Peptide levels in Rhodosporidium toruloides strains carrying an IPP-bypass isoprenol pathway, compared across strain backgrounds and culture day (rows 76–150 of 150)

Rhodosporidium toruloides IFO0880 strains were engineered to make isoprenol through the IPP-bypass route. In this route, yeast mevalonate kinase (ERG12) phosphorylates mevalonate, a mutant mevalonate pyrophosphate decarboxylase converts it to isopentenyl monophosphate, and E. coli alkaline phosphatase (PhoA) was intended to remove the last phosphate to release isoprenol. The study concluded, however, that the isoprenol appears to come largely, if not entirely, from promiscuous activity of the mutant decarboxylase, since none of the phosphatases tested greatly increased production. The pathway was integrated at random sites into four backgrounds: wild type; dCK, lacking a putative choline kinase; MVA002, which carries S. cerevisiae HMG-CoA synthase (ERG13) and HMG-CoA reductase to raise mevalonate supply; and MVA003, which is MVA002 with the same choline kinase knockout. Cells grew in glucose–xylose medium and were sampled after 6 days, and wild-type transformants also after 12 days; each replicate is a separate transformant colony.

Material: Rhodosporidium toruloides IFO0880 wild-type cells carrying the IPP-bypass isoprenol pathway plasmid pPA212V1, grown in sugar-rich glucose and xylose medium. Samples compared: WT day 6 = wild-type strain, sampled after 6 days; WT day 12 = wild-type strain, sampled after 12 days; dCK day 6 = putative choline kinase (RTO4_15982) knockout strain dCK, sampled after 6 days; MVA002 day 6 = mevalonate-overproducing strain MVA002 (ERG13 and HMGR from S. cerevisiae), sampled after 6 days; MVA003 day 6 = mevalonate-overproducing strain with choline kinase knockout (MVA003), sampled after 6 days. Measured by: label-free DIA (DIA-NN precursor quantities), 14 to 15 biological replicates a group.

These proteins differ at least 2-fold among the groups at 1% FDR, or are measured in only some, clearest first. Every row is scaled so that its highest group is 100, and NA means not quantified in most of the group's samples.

  FGENESH: predicted gene_17.49 (BY PROTMAP: gi|472588665|gb|EMS26137.1| integral membrane protein [Rhodosporidium toruloides NP11] gi|647396454|emb|CDR38674.1| RHTO0S03e12002g1_1 [Rhodosporidium toruloides]) [A0A0K3CS50]	WT day 6 = 78, WT day 12 = 100, dCK day 6 = 87, MVA002 day 6 = 60, MVA003 day 6 = 49
  FGENESH: predicted gene_11.42 (BY PROTMAP: gi|647399713|emb|CDR44655.1| RHTO0S09e07404g1_1 [Rhodosporidium toruloides]) [A0A0K3CMI4]	WT day 6 = NA, WT day 12 = NA, dCK day 6 = 41, MVA002 day 6 = 38, MVA003 day 6 = 100
  FGENESH: predicted gene_2.58 (BY PROTMAP: gi|472586536|gb|EMS24055.1| ATP-dependent DNA helicase Hrp3 [Rhodosporidium toruloides NP11] gi|647397939|emb|CDR41387.1| RHTO0S06e01398g1_1 [Rhodosporidium toruloides]) [A0A0K3C841]	WT day 6 = 39, WT day 12 = 29, dCK day 6 = 45, MVA002 day 6 = 32, MVA003 day 6 = 100
  FGENESH: predicted gene_3.620 (BY PROTMAP: gi|472581673|gb|EMS19396.1| bax inhibitor family protein [Rhodosporidium toruloides NP11] gi|647398364|emb|CDR42211.1| RHTO0S06e11012g1_1 [Rhodosporidium toruloides]) [A0A0K3CBR5]	WT day 6 = 100, WT day 12 = 44, dCK day 6 = 88, MVA002 day 6 = 75, MVA003 day 6 = 60
  FGENESH: predicted gene_8.465 (BY PROTMAP: gi|342319421|gb|EGU11370.1| Proteophosphoglycan ppg4 [Rhodotorula glutinis ATCC 204091]) [A0A0K3CGA2]	WT day 6 = 39, WT day 12 = 100, dCK day 6 = 31, MVA002 day 6 = 27, MVA003 day 6 = 31
  FGENESH: predicted gene_1.678 (BY PROTMAP: gi|472588341|gb|EMS25813.1| START-like domain containing protein [Rhodosporidium toruloides NP11]) [A0A0K3C889]	WT day 6 = 100, WT day 12 = 32, dCK day 6 = 99, MVA002 day 6 = 22, MVA003 day 6 = 17
  FGENESH: predicted gene_5.543 (BY PROTMAP: gi|472584610|gb|EMS22196.1| protein of carbohydrate kinase, FGGY type family [Rhodosporidium toruloides NP11] gi|647399283|emb|CDR43850.1| RHTO0S08e07008g1_1 [Rhodosporidium toruloides]) [A0A0K3CEY9]	WT day 6 = 42, WT day 12 = 48, dCK day 6 = 47, MVA002 day 6 = 53, MVA003 day 6 = 100
  FGENESH: predicted gene_12.145 (BY PROTMAP: gi|472586316|gb|EMS23844.1| cytochrome c oxidase assembly protein COX15 [Rhodosporidium toruloides NP11] gi|647397597|emb|CDR40753.1| RHTO0S05e06942g1_1 [Rhodosporidium toruloides]) [A0A0K3CKD0]	WT day 6 = 100, WT day 12 = 37, dCK day 6 = 61, MVA002 day 6 = 58, MVA003 day 6 = 12
  FGENESH: predicted gene_7.401 (BY PROTMAP: gi|472587935|gb|EMS25431.1| a-pheromone processing metallopeptidase ste23 [Rhodosporidium toruloides NP11] gi|647401563|emb|CDR47887.1| RHTO0S15e03290g1_1 [Rhodosporidium toruloides]) [A0A0K3CI19]	WT day 6 = 34, WT day 12 = 36, dCK day 6 = 30, MVA002 day 6 = 33, MVA003 day 6 = 100
  FGENESH: predicted gene_10.244 (BY PROTMAP: gi|472582059|gb|EMS19761.1| secreted protein [Rhodosporidium toruloides NP11] gi|647394349|emb|CDR35578.1| RHTO0S01e02432g1_1 [Rhodosporidium toruloides]) [A0A0K3CQR3]	WT day 6 = 100, WT day 12 = 14, dCK day 6 = 92, MVA002 day 6 = 40, MVA003 day 6 = 40
  FGENESH: predicted gene_3.5 (BY PROTMAP: gi|342319140|gb|EGU11091.1| putative Clathrin-coated vesicle protein [Rhodotorula glutinis ATCC 204091]) [A0A0K3C9Z6]	WT day 6 = 91, WT day 12 = 89, dCK day 6 = 100, MVA002 day 6 = 68, MVA003 day 6 = 20
  FGENESH: predicted gene_5.124 (RHTO0S02e13058g1_1) [A0A061AI94]	WT day 6 = 55, WT day 12 = 48, dCK day 6 = 61, MVA002 day 6 = 75, MVA003 day 6 = 100
  HMG1 (3-hydroxy-3-methylglutaryl-coenzyme A reductase 1) [P12683] from Saccharomyces cerevisiae	WT day 6 = NA, WT day 12 = NA, dCK day 6 = NA, MVA002 day 6 = 27, MVA003 day 6 = 100
  FGENESH: predicted gene_14.137 (BY PROTMAP: gi|342319008|gb|EGU10960.1| Proteophosphoglycan 5 [Rhodotorula glutinis ATCC 204091]) [A0A0K3CU05]	WT day 6 = 35, WT day 12 = 45, dCK day 6 = 38, MVA002 day 6 = 46, MVA003 day 6 = 100
  FGENESH: predicted gene_2.311 (BY PROTMAP: gi|472586985|gb|EMS24484.1| phosphatase activator [Rhodosporidium toruloides NP11] gi|647394830|emb|CDR36064.1| RHTO0S01e13410g1_1 [Rhodosporidium toruloides]) [A0A0K3CDQ1]	WT day 6 = 79, WT day 12 = 100, dCK day 6 = 71, MVA002 day 6 = 48, MVA003 day 6 = 35
  FGENESH: predicted gene_18.22 (BY PROTMAP: gi|472584877|gb|EMS22452.1| dTDP-4-dehydrorhamnose reductase [Rhodosporidium toruloides NP11] gi|647400988|emb|CDR46904.1| RHTO0S13e03136g1_1 [Rhodosporidium toruloides]) [A0A0K3CSJ7]	WT day 6 = 61, WT day 12 = 36, dCK day 6 = 57, MVA002 day 6 = 75, MVA003 day 6 = 100
  FGENESH: predicted gene_7.160 (BY PROTMAP: gi|342320519|gb|EGU12459.1| Methyltransferase type 11 [Rhodotorula glutinis ATCC 204091]) [A0A0K3CDV8]	WT day 6 = 65, WT day 12 = 100, dCK day 6 = 70, MVA002 day 6 = 63, MVA003 day 6 = 32
  FGENESH: predicted gene_9.251 (BY PROTMAP: gi|647396724|emb|CDR39189.1| RHTO0S04e02630g1_1 [Rhodosporidium toruloides]) [A0A0K3CH50]	WT day 6 = 39, WT day 12 = 29, dCK day 6 = 35, MVA002 day 6 = 77, MVA003 day 6 = 100
  FGENESH: predicted gene_10.316 (BY PROTMAP: gi|472582131|gb|EMS19833.1| COPII-coated vesicle protein SurF4/Erv29 [Rhodosporidium toruloides NP11] gi|647394276|emb|CDR35504.1| RHTO0S01e00826g1_1 [Rhodosporidium toruloides]) [A0A0K3CKY0]	WT day 6 = 100, WT day 12 = 30, dCK day 6 = 80, MVA002 day 6 = 75, MVA003 day 6 = 45
  FGENESH: predicted gene_9.330 (BY PROTMAP: gi|472583032|gb|EMS20694.1| C-4 methylsterol oxidase [Rhodosporidium toruloides NP11] gi|647396633|emb|CDR39072.1| RHTO0S04e00650g1_1 [Rhodosporidium toruloides]) [A0A0K3CJL0]	WT day 6 = 91, WT day 12 = 37, dCK day 6 = 100, MVA002 day 6 = 80, MVA003 day 6 = NA
  FGENESH: predicted gene_6.306 (BY PROTMAP: gi|342319687|gb|EGU11634.1| Glycoside hydrolase family 32 protein [Rhodotorula glutinis ATCC 204091]) [A0A0K3CEZ6]	WT day 6 = 53, WT day 12 = 64, dCK day 6 = 51, MVA002 day 6 = 33, MVA003 day 6 = 100
  FGENESH: predicted gene_13.3 (PCI domain-containing protein) [A0A0K3CNQ9]	WT day 6 = 45, WT day 12 = 33, dCK day 6 = 52, MVA002 day 6 = 71, MVA003 day 6 = 100
  FGENESH: predicted gene_17.33 (BY PROTMAP: gi|342320803|gb|EGU12742.1| Proteophosphoglycan ppg4 [Rhodotorula glutinis ATCC 204091]) [A0A0K3CNY4]	WT day 6 = 100, WT day 12 = 29, dCK day 6 = 85, MVA002 day 6 = 83, MVA003 day 6 = 99
  FGENESH: predicted gene_1.156 (BY PROTMAP: gi|472586072|gb|EMS23614.1| mitochondrial genome maintenance protein [Rhodosporidium toruloides NP11] gi|647395524|emb|CDR37001.1| RHTO0S02e09604g1_1 [Rhodosporidium toruloides]) [A0A0K3C780]	WT day 6 = 74, WT day 12 = 77, dCK day 6 = 85, MVA002 day 6 = 100, MVA003 day 6 = 27
  FGENESH: predicted gene_11.183 (BY PROTMAP: gi|472585334|gb|EMS22888.1| transmembrane GTPase fzo1 [Rhodosporidium toruloides NP11] gi|647399556|emb|CDR44414.1| RHTO0S09e03928g1_1 [Rhodosporidium toruloides]) [A0A0K3CRP3]	WT day 6 = 57, WT day 12 = 100, dCK day 6 = 46, MVA002 day 6 = NA, MVA003 day 6 = NA
  FGENESH: predicted gene_2.321 (BY PROTMAP: gi|472586995|gb|EMS24494.1| differentiation regulator, Nrd1 [Rhodosporidium toruloides NP11] gi|647394820|emb|CDR36054.1| RHTO0S01e13190g1_1 [Rhodosporidium toruloides]) [A0A0K3CDQ9]	WT day 6 = 55, WT day 12 = 29, dCK day 6 = 56, MVA002 day 6 = 61, MVA003 day 6 = 100
  FGENESH: predicted gene_11.90 (BY PROTMAP: gi|472582241|gb|EMS19937.1| RanBP1 domain containing protein [Rhodosporidium toruloides NP11] gi|647399656|emb|CDR44554.1| RHTO0S09e06150g1_1 [Rhodosporidium toruloides]) [A0A0K3CLA5]	WT day 6 = 17, WT day 12 = 68, dCK day 6 = 52, MVA002 day 6 = 57, MVA003 day 6 = 100
  FGENESH: predicted gene_15.42 (U1 small nuclear ribonucleoprotein 70 kDa) [A0A0K3CR10]	WT day 6 = 40, WT day 12 = 100, dCK day 6 = 40, MVA002 day 6 = 62, MVA003 day 6 = 34
  FGENESH: predicted gene_12.320 (BY PROTMAP: gi|472586133|gb|EMS23661.1| methyltransferase type 11 [Rhodosporidium toruloides NP11] gi|647397783|emb|CDR41041.1| RHTO0S05e11078g1_1 [Rhodosporidium toruloides]) [A0A0K3CKY1]	WT day 6 = 62, WT day 12 = 100, dCK day 6 = 48, MVA002 day 6 = 40, MVA003 day 6 = 58
  FGENESH: predicted gene_1.615 (BY PROTMAP: gi|472588406|gb|EMS25878.1| cell wall integrity signaling protein [Rhodosporidium toruloides NP11] gi|647396197|emb|CDR38221.1| RHTO0S03e06150g1_1 [Rhodosporidium toruloides]) [A0A0K3C523]	WT day 6 = 82, WT day 12 = 64, dCK day 6 = 100, MVA002 day 6 = 49, MVA003 day 6 = 23
  FGENESH: predicted gene_2.528 (BY PROTMAP: gi|472587238|gb|EMS24737.1| homoserine o-acetyltransferase [Rhodosporidium toruloides NP11] gi|647401162|emb|CDR47208.1| RHTO0S14e00672g1_1 [Rhodosporidium toruloides]) [A0A0K3C9D2]	WT day 6 = 50, WT day 12 = 100, dCK day 6 = 52, MVA002 day 6 = 53, MVA003 day 6 = 45
  FGENESH: predicted gene_1.643 (BY PROTMAP: gi|342320687|gb|EGU12626.1| Cholinephosphotransferase [Rhodotorula glutinis ATCC 204091]) [A0A0K3C857]	WT day 6 = 88, WT day 12 = 74, dCK day 6 = 100, MVA002 day 6 = 80, MVA003 day 6 = 20
  FGENESH: predicted gene_8.12 (BY PROTMAP: gi|472588112|gb|EMS25584.1| vesicle transport v-snare protein vti1 [Rhodosporidium toruloides NP11] gi|647403611|emb|CDR49709.1| RHTO0S30e00716g1_1 [Rhodosporidium toruloides]) [A0A0K3CMB1]	WT day 6 = 87, WT day 12 = 100, dCK day 6 = 85, MVA002 day 6 = 74, MVA003 day 6 = 39
  FGENESH: predicted gene_7.412 (Glutathione S-transferase 3, mitochondrial) [A0A0K3CLT2]	WT day 6 = 46, WT day 12 = 100, dCK day 6 = 72, MVA002 day 6 = 72, MVA003 day 6 = 26
  FGENESH: predicted gene_18.110 (BY PROTMAP: gi|472584776|gb|EMS22351.1| MFS transporter, sugar:H+ symporter [Rhodosporidium toruloides NP11]) [A0A0K3CRF5]	WT day 6 = 74, WT day 12 = 86, dCK day 6 = 100, MVA002 day 6 = 42, MVA003 day 6 = 21
  FGENESH: predicted gene_12.91 (BY PROTMAP: gi|472586373|gb|EMS23901.1| protein of glucose/ribitol dehydrogenase family [Rhodosporidium toruloides NP11] gi|647397539|emb|CDR40634.1| RHTO0S05e05666g1_1 [Rhodosporidium toruloides]) [A0A0K3CNL9]	WT day 6 = 100, WT day 12 = 76, dCK day 6 = 95, MVA002 day 6 = 55, MVA003 day 6 = 42
  MVD1 (Diphosphomevalonate decarboxylase) [P32377] from Saccharomyces cerevisiae	WT day 6 = 27, WT day 12 = 38, dCK day 6 = 26, MVA002 day 6 = 56, MVA003 day 6 = 100
  FGENESH: predicted gene_2.353 (BY PROTMAP: gi|472587030|gb|EMS24529.1| iron-containing alcohol dehydrogenase [Rhodosporidium toruloides NP11] gi|647394785|emb|CDR36019.1| RHTO0S01e12398g1_1 [Rhodosporidium toruloides]) [A0A0K3C8Y2]	WT day 6 = 34, WT day 12 = 100, dCK day 6 = 35, MVA002 day 6 = 32, MVA003 day 6 = 32
  FGENESH: predicted gene_8.308 (BY PROTMAP: gi|472584306|gb|EMS21900.1| diamine N-acetyltransferase [Rhodosporidium toruloides NP11] gi|647395360|emb|CDR36702.1| RHTO0S02e05798g1_1 [Rhodosporidium toruloides]) [A0A0K3CIX0]	WT day 6 = 36, WT day 12 = 39, dCK day 6 = 51, MVA002 day 6 = 70, MVA003 day 6 = 100
  FGENESH: predicted gene_1.103 (BY PROTMAP: gi|342320632|gb|EGU12571.1| Endoplasmic reticulum Ca-transporting P-type ATPase [Rhodotorula glutinis ATCC 204091]) [A0A0K3C6G6]	WT day 6 = 35, WT day 12 = 100, dCK day 6 = 53, MVA002 day 6 = 65, MVA003 day 6 = 89
  FGENESH: predicted gene_8.174 (BY PROTMAP: gi|472588285|gb|EMS25757.1| Globin domain containing protein [Rhodosporidium toruloides NP11] gi|647396072|emb|CDR38094.1| RHTO0S03e03400g1_1 [Rhodosporidium toruloides]) [A0A0K3CHN7]	WT day 6 = 70, WT day 12 = 47, dCK day 6 = 74, MVA002 day 6 = 55, MVA003 day 6 = 100
  MDE1 (Methylthioribulose-1-phosphate dehydratase) [A0A0K3CMM2]	WT day 6 = 43, WT day 12 = 60, dCK day 6 = 65, MVA002 day 6 = 67, MVA003 day 6 = 100
  FGENESH: predicted gene_10.47 (BY PROTMAP: gi|472584118|gb|EMS21724.1| protease IV [Rhodosporidium toruloides NP11] gi|647394558|emb|CDR35789.1| RHTO0S01e07140g1_1 [Rhodosporidium toruloides]) [A0A0K3CI81]	WT day 6 = 84, WT day 12 = 100, dCK day 6 = 74, MVA002 day 6 = 70, MVA003 day 6 = 27
  FGENESH: predicted gene_11.157 (BY PROTMAP: gi|342320207|gb|EGU12149.1| putative Microtubule-associated protein [Rhodotorula glutinis ATCC 204091]) [A0A0K3CMW8]	WT day 6 = 61, WT day 12 = 100, dCK day 6 = 68, MVA002 day 6 = 45, MVA003 day 6 = 44
  FGENESH: predicted gene_8.159 (BY PROTMAP: gi|342321586|gb|EGU13519.1| Scramblase family protein [Rhodotorula glutinis ATCC 204091]) [A0A0K3CHM0]	WT day 6 = 100, WT day 12 = 96, dCK day 6 = 90, MVA002 day 6 = 68, MVA003 day 6 = 48
  FGENESH: predicted gene_17.200 (BY PROTMAP: gi|342318945|gb|EGU10900.1| Proteophosphoglycan ppg4 [Rhodotorula glutinis ATCC 204091]) [A0A0K3CVX5]	WT day 6 = 35, WT day 12 = 73, dCK day 6 = 64, MVA002 day 6 = 37, MVA003 day 6 = 100
  FGENESH: predicted gene_6.115 (RHTO0S10e06964g1_1) [A0A061BBH9]	WT day 6 = 73, WT day 12 = 100, dCK day 6 = 87, MVA002 day 6 = 91, MVA003 day 6 = 50
  FGENESH: predicted gene_9.4 (BY PROTMAP: gi|472581022|gb|EMS18783.1| SUMO-activating enzyme subunit 1 [Rhodosporidium toruloides NP11] gi|647402747|emb|CDR48963.1| RHTO0S21e02630g1_1 [Rhodosporidium toruloides]) [A0A0K3CJH2]	WT day 6 = 53, WT day 12 = 47, dCK day 6 = 50, MVA002 day 6 = 100, MVA003 day 6 = 72
  FGENESH: predicted gene_13.50 (BY PROTMAP: gi|472582816|gb|EMS20487.1| D-lactaldehyde dehydrogenase [Rhodosporidium toruloides NP11] gi|647402073|emb|CDR48381.1| RHTO0S17e02410g1_1 [Rhodosporidium toruloides]) [A0A0K3CL42]	WT day 6 = 34, WT day 12 = 52, dCK day 6 = 55, MVA002 day 6 = 49, MVA003 day 6 = 100
  FGENESH: predicted gene_9.485 (BY PROTMAP: gi|472581616|gb|EMS19344.1| expansin family protein [Rhodosporidium toruloides NP11] gi|647403033|emb|CDR49207.1| RHTO0S24e00716g1_1 [Rhodosporidium toruloides]) [A0A0K3CK29]	WT day 6 = 100, WT day 12 = 56, dCK day 6 = 97, MVA002 day 6 = 68, MVA003 day 6 = 49
  FGENESH: predicted gene_7.33 (BY PROTMAP: gi|342320571|gb|EGU12511.1| GDSL Lipase/Acylhydrolase [Rhodotorula glutinis ATCC 204091]) [A0A0K3CGU2]	WT day 6 = 97, WT day 12 = 27, dCK day 6 = 100, MVA002 day 6 = 79, MVA003 day 6 = 90
  FGENESH: predicted gene_18.83 (BY PROTMAP: gi|472584807|gb|EMS22382.1| zinc alcohol dehydrogenase [Rhodosporidium toruloides NP11] gi|647401058|emb|CDR47012.1| RHTO0S13e04698g1_1 [Rhodosporidium toruloides]) [A0A0K3CW43]	WT day 6 = 90, WT day 12 = 100, dCK day 6 = 95, MVA002 day 6 = 71, MVA003 day 6 = 50
  FGENESH: predicted gene_6.504 (BY PROTMAP: gi|472583098|gb|EMS20752.1| trans-aconitate 3-methyltransferase [Rhodosporidium toruloides NP11] gi|647397319|emb|CDR40294.1| RHTO0S05e00870g1_1 [Rhodosporidium toruloides]) [A0A0K3CKI3]	WT day 6 = 52, WT day 12 = 43, dCK day 6 = 51, MVA002 day 6 = 46, MVA003 day 6 = 100
  FGENESH: predicted gene_12.225 (BY PROTMAP: gi|342321163|gb|EGU13098.1| Sec7 guanine nucleotide exchange factor [Rhodotorula glutinis ATCC 204091]) [A0A0K3CKL4]	WT day 6 = 100, WT day 12 = 39, dCK day 6 = 97, MVA002 day 6 = 80, MVA003 day 6 = 96
  FGENESH: predicted gene_17.188 (BY PROTMAP: gi|472580443|gb|EMS18243.1| beta-catenin-like protein 1 [Rhodosporidium toruloides NP11] gi|647395138|emb|CDR36339.1| RHTO0S02e00628g1_1 [Rhodosporidium toruloides]) [A0A0K3CPB5]	WT day 6 = 69, WT day 12 = 50, dCK day 6 = 92, MVA002 day 6 = 100, MVA003 day 6 = 94
  FGENESH: predicted gene_11.154 (BY PROTMAP: gi|472585300|gb|EMS22854.1| haloacid dehalogenase [Rhodosporidium toruloides NP11] gi|647399590|emb|CDR44472.1| RHTO0S09e04698g1_1 [Rhodosporidium toruloides]) [A0A0K3CM80]	WT day 6 = 55, WT day 12 = 37, dCK day 6 = 57, MVA002 day 6 = 55, MVA003 day 6 = 100
  FGENESH: predicted gene_5.512 (BY PROTMAP: gi|342321022|gb|EGU12960.1| Glutaminase GtaA [Rhodotorula glutinis ATCC 204091]) [A0A0K3CIP6]	WT day 6 = 86, WT day 12 = 100, dCK day 6 = 75, MVA002 day 6 = 62, MVA003 day 6 = 41
  FGENESH: predicted gene_8.39 (BY PROTMAP: gi|342321631|gb|EGU13564.1| putative Cytoplasm protein [Rhodotorula glutinis ATCC 204091]) [A0A0K3CHE7]	WT day 6 = 60, WT day 12 = 100, dCK day 6 = 59, MVA002 day 6 = 53, MVA003 day 6 = 47
  FGENESH: predicted gene_14.189 (BY PROTMAP: gi|472585697|gb|EMS23248.1| mitochondrial NAD+ transporter [Rhodosporidium toruloides NP11] gi|647400616|emb|CDR46254.1| RHTO0S12e02102g1_1 [Rhodosporidium toruloides]) [A0A0K3CP83]	WT day 6 = 54, WT day 12 = 100, dCK day 6 = 42, MVA002 day 6 = 52, MVA003 day 6 = 48
  FGENESH: predicted gene_5.273 (BY PROTMAP: gi|472582687|gb|EMS20365.1| ubiquinone biosynthesis, ABC1 family protein [Rhodosporidium toruloides NP11] gi|647398991|emb|CDR43355.1| RHTO0S08e00496g1_1 [Rhodosporidium toruloides]) [A0A0K3CE88]	WT day 6 = 62, WT day 12 = 100, dCK day 6 = 64, MVA002 day 6 = 48, MVA003 day 6 = 43
  FGENESH: predicted gene_6.259 (BY PROTMAP: gi|342319659|gb|EGU11606.1| WD-repeat-containing protein [Rhodotorula glutinis ATCC 204091]) [A0A0K3CJV1]	WT day 6 = 60, WT day 12 = 35, dCK day 6 = 66, MVA002 day 6 = 78, MVA003 day 6 = 100
  FGENESH: predicted gene_5.455 (BY PROTMAP: gi|472584702|gb|EMS22288.1| 3-alpha(Or 20-beta)-hydroxysteroid dehydrogenase [Rhodosporidium toruloides NP11] gi|647399191|emb|CDR43724.1| RHTO0S08e04940g1_1 [Rhodosporidium toruloides]) [A0A0K3CBB9]	WT day 6 = 99, WT day 12 = 45, dCK day 6 = 100, MVA002 day 6 = 85, MVA003 day 6 = 77
  FGENESH: predicted gene_5.435 (RHTO0S08e04390g1_1) [A0A061B190]	WT day 6 = 75, WT day 12 = 100, dCK day 6 = 89, MVA002 day 6 = 40, MVA003 day 6 = 43
  FGENESH: predicted gene_15.18 (BY PROTMAP: gi|472581777|gb|EMS19492.1| MFS transporter, sugar:H+ symporter [Rhodosporidium toruloides NP11] gi|647402513|emb|CDR48746.1| RHTO0S20e00496g1_1 [Rhodosporidium toruloides]) [A0A0K3CUF1]	WT day 6 = 65, WT day 12 = 42, dCK day 6 = 62, MVA002 day 6 = 100, MVA003 day 6 = 68
  FGENESH: predicted gene_17.206 (BY PROTMAP: gi|472580465|gb|EMS18265.1| AAA family ATPase [Rhodosporidium toruloides NP11] gi|647395116|emb|CDR36309.1| RHTO0S02e00122g1_1 [Rhodosporidium toruloides]) [A0A0K3CRX6]	WT day 6 = 93, WT day 12 = 95, dCK day 6 = 77, MVA002 day 6 = 100, MVA003 day 6 = 35
  FGENESH: predicted gene_2.389 (BY PROTMAP: gi|472587070|gb|EMS24569.1| NADP-dependent leukotriene B4 12-hydroxydehydrogenase [Rhodosporidium toruloides NP11]) [A0A0K3C6R5]	WT day 6 = 52, WT day 12 = 100, dCK day 6 = 54, MVA002 day 6 = 43, MVA003 day 6 = 49
  FGENESH: predicted gene_12.207 (BY PROTMAP: gi|647397666|emb|CDR40896.1| RHTO0S05e08482g1_1 [Rhodosporidium toruloides]) [A0A0K3CSM1]	WT day 6 = 95, WT day 12 = 98, dCK day 6 = 100, MVA002 day 6 = 87, MVA003 day 6 = 43
  FGENESH: predicted gene_5.310 (BY PROTMAP: gi|472582650|gb|EMS20328.1| glycoside hydrolase family 18 protein [Rhodosporidium toruloides NP11] gi|647399029|emb|CDR43393.1| RHTO0S08e01332g1_1 [Rhodosporidium toruloides]) [A0A0K3CAX9]	WT day 6 = 95, WT day 12 = 78, dCK day 6 = 100, MVA002 day 6 = 97, MVA003 day 6 = 40
  FGENESH: predicted gene_2.691 (BY PROTMAP: gi|472587414|gb|EMS24913.1| MFS transporter [Rhodosporidium toruloides NP11] gi|647401346|emb|CDR47520.1| RHTO0S14e04720g1_1 [Rhodosporidium toruloides]) [A0A0K3CEP3]	WT day 6 = 47, WT day 12 = 100, dCK day 6 = 37, MVA002 day 6 = 58, MVA003 day 6 = 54
  FGENESH: predicted gene_3.381 (BY PROTMAP: gi|472586687|gb|EMS24206.1| DUF2237 family protein [Rhodosporidium toruloides NP11] gi|647398100|emb|CDR41727.1| RHTO0S06e05006g1_1 [Rhodosporidium toruloides]) [A0A0K3C8L2]	WT day 6 = 69, WT day 12 = 100, dCK day 6 = 90, MVA002 day 6 = 46, MVA003 day 6 = 94
  FGENESH: predicted gene_3.172 (BY PROTMAP: gi|472583989|gb|EMS21605.1| 5'-Nucleotidase/apyrase family protein [Rhodosporidium toruloides NP11] gi|647400370|emb|CDR45765.1| RHTO0S11e04478g1_1 [Rhodosporidium toruloides]) [A0A0K3CBF2]	WT day 6 = 53, WT day 12 = 100, dCK day 6 = 65, MVA002 day 6 = 67, MVA003 day 6 = 40
  FGENESH: predicted gene_3.82 (BY PROTMAP: gi|342319119|gb|EGU11070.1| Proteophosphoglycan 5 [Rhodotorula glutinis ATCC 204091]) [A0A0K3CB73]	WT day 6 = 60, WT day 12 = 100, dCK day 6 = 59, MVA002 day 6 = 56, MVA003 day 6 = 47
  FGENESH: predicted gene_8.480 (BY PROTMAP: gi|472580648|gb|EMS18432.1| pre-mRNA cleavage complex 2 protein Pcf11 [Rhodosporidium toruloides NP11] gi|647397135|emb|CDR39929.1| RHTO0S04e12178g1_1 [Rhodosporidium toruloides]) [A0A0K3CGB8]	WT day 6 = NA, WT day 12 = 100, dCK day 6 = 53, MVA002 day 6 = NA, MVA003 day 6 = 42
  FGENESH: predicted gene_1.350 (BY PROTMAP: gi|472583625|gb|EMS21258.1| zinc finger, ZPR1-type protein [Rhodosporidium toruloides NP11] gi|647396987|emb|CDR39754.1| RHTO0S04e08724g1_1 [Rhodosporidium toruloides]) [A0A0K3C4G0]	WT day 6 = 51, WT day 12 = 82, dCK day 6 = 56, MVA002 day 6 = 49, MVA003 day 6 = 100
  FGENESH: predicted gene_3.73 (BY PROTMAP: gi|647400261|emb|CDR45567.1| RHTO0S11e02058g1_1 [Rhodosporidium toruloides]) [A0A0K3CEY4]	WT day 6 = 100, WT day 12 = 51, dCK day 6 = 91, MVA002 day 6 = 49, MVA003 day 6 = 76